== Proteomes of morphologically defined nuclei classes from human U2OS FUCCI osteosarcoma cells ==

Human U2OS osteosarcoma cells carrying the FUCCI cell-cycle reporters were imaged. Their nuclei were segmented and grouped by unsupervised machine learning on area, perimeter, form factor, solidity and DNA staining intensity. Each interphase class was then cut out by laser microdissection and analysed by mass spectrometry, with sample sizes adjusted for differences in nuclear size. Unclassified nuclei from a whole field of view serve as a mixed reference.

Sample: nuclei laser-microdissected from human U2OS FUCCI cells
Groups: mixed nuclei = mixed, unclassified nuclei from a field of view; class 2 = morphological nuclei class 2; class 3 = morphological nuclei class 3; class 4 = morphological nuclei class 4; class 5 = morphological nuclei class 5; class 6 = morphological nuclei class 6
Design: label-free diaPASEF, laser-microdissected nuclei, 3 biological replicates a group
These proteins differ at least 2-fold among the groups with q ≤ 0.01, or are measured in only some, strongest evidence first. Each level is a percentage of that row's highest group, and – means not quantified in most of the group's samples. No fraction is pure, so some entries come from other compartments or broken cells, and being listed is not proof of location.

SMTN Smoothelin; mixed nuclei = 39, class 2 = 34, class 3 = 24, class 4 = 100, class 5 = 26, class 6 = 32
DHRS2 Dehydrogenase/reductase SDR family member 2, mitochondrial; mixed nuclei = 57, class 2 = 64, class 3 = 70, class 4 = 33, class 5 = 66, class 6 = 100
TOP2A DNA topoisomerase 2-alpha; mixed nuclei = 43, class 2 = 35, class 3 = 28, class 4 = 100, class 5 = 28, class 6 = 25
FHL2 Four and a half LIM domains protein 2; mixed nuclei = 25, class 2 = 48, class 3 = 30, class 4 = 100, class 5 = 27, class 6 = 44
H1-5/H1-2/H1-1 Histone H1.5; mixed nuclei = 89, class 2 = 100, class 3 = 98, class 4 = 43, class 5 = 96, class 6 = 66
PDLIM1 PDZ and LIM domain protein 1; mixed nuclei = 100, class 2 = 25, class 3 = –, class 4 = 35, class 5 = –, class 6 = –
TPX2 Targeting protein for Xklp2; mixed nuclei = 54, class 2 = 67, class 3 = 32, class 4 = 100, class 5 = 33, class 6 = 34
IDI1 Isopentenyl-diphosphate Delta-isomerase 1; mixed nuclei = 100, class 2 = 23, class 3 = 34, class 4 = 29, class 5 = 38, class 6 = 45
SNRPB/SNRPN Small nuclear ribonucleoprotein-associated proteins B and B'; mixed nuclei = 42, class 2 = 90, class 3 = 93, class 4 = 87, class 5 = 100, class 6 = 75
EML6 Echinoderm microtubule-associated protein-like 6; mixed nuclei = 100, class 2 = 25, class 3 = 26, class 4 = 27, class 5 = 25, class 6 = 24
ABHD12 Lysophosphatidylserine lipase ABHD12; mixed nuclei = 100, class 2 = 23, class 3 = –, class 4 = 27, class 5 = –, class 6 = –
H1-10 Histone H1.10; mixed nuclei = 80, class 2 = 83, class 3 = 100, class 4 = 35, class 5 = 90, class 6 = 66
CPA4 Carboxypeptidase A4; mixed nuclei = –, class 2 = –, class 3 = 88, class 4 = 23, class 5 = 100, class 6 = –
RACGAP1 Rac GTPase-activating protein 1; mixed nuclei = 49, class 2 = 51, class 3 = 34, class 4 = 100, class 5 = 38, class 6 = 43
H1-1 Histone H1.1; mixed nuclei = 84, class 2 = 100, class 3 = 85, class 4 = 37, class 5 = 98, class 6 = 78
DDB2 DNA damage-binding protein 2; mixed nuclei = 50, class 2 = 42, class 3 = 40, class 4 = 100, class 5 = 38, class 6 = 33
CAV1 Caveolin-1; mixed nuclei = 31, class 2 = 72, class 3 = 70, class 4 = 88, class 5 = 98, class 6 = 100
CDC20 Cell division cycle protein 20 homolog; mixed nuclei = 87, class 2 = 100, class 3 = 35, class 4 = 76, class 5 = 49, class 6 = 54
H1-2 Histone H1.2; mixed nuclei = 93, class 2 = 100, class 3 = 94, class 4 = 43, class 5 = 100, class 6 = 72
DYNLL1/DYNLL2 Dynein light chain 1, cytoplasmic; mixed nuclei = 39, class 2 = 96, class 3 = 100, class 4 = 100, class 5 = 100, class 6 = 85
UGDH UDP-glucose 6-dehydrogenase; mixed nuclei = 56, class 2 = 53, class 3 = 44, class 4 = 100, class 5 = 44, class 6 = 46
ATAD2 ATPase family AAA domain-containing protein 2; mixed nuclei = 73, class 2 = 100, class 3 = 76, class 4 = 43, class 5 = 79, class 6 = 74
CLTA Clathrin light chain A; mixed nuclei = 31, class 2 = 78, class 3 = 73, class 4 = 62, class 5 = 80, class 6 = 100
TK1 Thymidine kinase, cytosolic; mixed nuclei = 52, class 2 = 66, class 3 = 37, class 4 = 100, class 5 = 38, class 6 = 49
WASH3P/WASH2P Putative WAS protein family homolog 3; mixed nuclei = 100, class 2 = 64, class 3 = 84, class 4 = 39, class 5 = –, class 6 = 77
NAMPT Nicotinamide phosphoribosyltransferase; mixed nuclei = 53, class 2 = 63, class 3 = 50, class 4 = 100, class 5 = 51, class 6 = 44
KIFC1 Kinesin-like protein KIFC1; mixed nuclei = 81, class 2 = 100, class 3 = 41, class 4 = 100, class 5 = 52, class 6 = 52
NME1/NME2 Nucleoside diphosphate kinase A; mixed nuclei = 47, class 2 = 77, class 3 = 73, class 4 = 100, class 5 = 79, class 6 = 79
H2AC4/H2AC25/H2AC6 Histone H2A type 1-B/E; mixed nuclei = 72, class 2 = 72, class 3 = 100, class 4 = 37, class 5 = 66, class 6 = 46
GNB1/GNB2 Guanine nucleotide-binding protein G(I)/G(S)/G(T) subunit beta-1; mixed nuclei = 46, class 2 = 81, class 3 = 74, class 4 = 82, class 5 = 69, class 6 = 100
CDCA8 Borealin; mixed nuclei = 69, class 2 = 59, class 3 = 45, class 4 = 100, class 5 = 46, class 6 = 41
H2AX/H2AC21 Histone H2AX; mixed nuclei = 78, class 2 = 76, class 3 = 99, class 4 = 48, class 5 = 100, class 6 = 71
KIF23 Kinesin-like protein KIF23; mixed nuclei = 59, class 2 = 53, class 3 = 41, class 4 = 100, class 5 = 42, class 6 = 47
BLVRB Flavin reductase (NADPH); mixed nuclei = 43, class 2 = 87, class 3 = 80, class 4 = 100, class 5 = 68, class 6 = 76
NCAPH Condensin complex subunit 2; mixed nuclei = 100, class 2 = 79, class 3 = 92, class 4 = 49, class 5 = 91, class 6 = 94
FDXR NADPH:adrenodoxin oxidoreductase, mitochondrial; mixed nuclei = 55, class 2 = 53, class 3 = 42, class 4 = 100, class 5 = 55, class 6 = 67
MRPL46 Large ribosomal subunit protein mL46; mixed nuclei = 42, class 2 = 78, class 3 = 58, class 4 = 64, class 5 = 100, class 6 = 86
DAZAP1 DAZ-associated protein 1; mixed nuclei = 87, class 2 = 39, class 3 = 100, class 4 = 49, class 5 = 46, class 6 = 48
CDKN1A Cyclin-dependent kinase inhibitor 1; mixed nuclei = 40, class 2 = 46, class 3 = –, class 4 = 100, class 5 = –, class 6 = –
YBX1 Y-box-binding protein 1; mixed nuclei = 63, class 2 = 66, class 3 = 62, class 4 = 67, class 5 = 40, class 6 = 100
KIF22 Kinesin-like protein KIF22; mixed nuclei = 75, class 2 = 100, class 3 = 47, class 4 = 74, class 5 = 48, class 6 = 52
NCAPD2 Condensin complex subunit 1; mixed nuclei = 78, class 2 = 81, class 3 = 90, class 4 = 50, class 5 = 94, class 6 = 100
U2AF1 Splicing factor U2AF 35 kDa subunit; mixed nuclei = 48, class 2 = 96, class 3 = 99, class 4 = 100, class 5 = 93, class 6 = 74
ORC1 Origin recognition complex subunit 1; mixed nuclei = 89, class 2 = 68, class 3 = 100, class 4 = 49, class 5 = 94, class 6 = 89
ATP5F1C ATP synthase F(1) complex subunit gamma, mitochondrial; mixed nuclei = 72, class 2 = 70, class 3 = 49, class 4 = 73, class 5 = 66, class 6 = 100
PRRC2A Protein PRRC2A; mixed nuclei = 100, class 2 = 59, class 3 = 51, class 4 = 63, class 5 = 42, class 6 = 75
CMBL Carboxymethylenebutenolidase homolog; mixed nuclei = 54, class 2 = 48, class 3 = 46, class 4 = 100, class 5 = 45, class 6 = 53
AURKB Aurora kinase B; mixed nuclei = 63, class 2 = 68, class 3 = 44, class 4 = 100, class 5 = 51, class 6 = 48
SP100 Nuclear autoantigen Sp-100; mixed nuclei = 74, class 2 = 74, class 3 = 45, class 4 = 100, class 5 = 62, class 6 = 52
MTHFD2 Bifunctional methylenetetrahydrofolate dehydrogenase/cyclohydrolase, mitochondrial; mixed nuclei = 49, class 2 = 81, class 3 = 65, class 4 = 82, class 5 = 70, class 6 = 100
NME2P1/NME1/NME2 Putative nucleoside diphosphate kinase; mixed nuclei = 49, class 2 = 74, class 3 = 57, class 4 = 100, class 5 = 56, class 6 = 54
COX5A Cytochrome c oxidase subunit 5A, mitochondrial; mixed nuclei = 50, class 2 = 88, class 3 = 66, class 4 = 80, class 5 = 84, class 6 = 100

Class 4 stands out: the proliferation and mitosis-associated proteins TOP2A, TPX2, RACGAP1 and thymidine kinase TK1 peak there, while linker histone H1 variants fall to their lowest levels. This pattern fits the cell cycle as a driver of nuclear morphology. The classes are defined by shape and staining alone, so they are not assigned cell-cycle phases.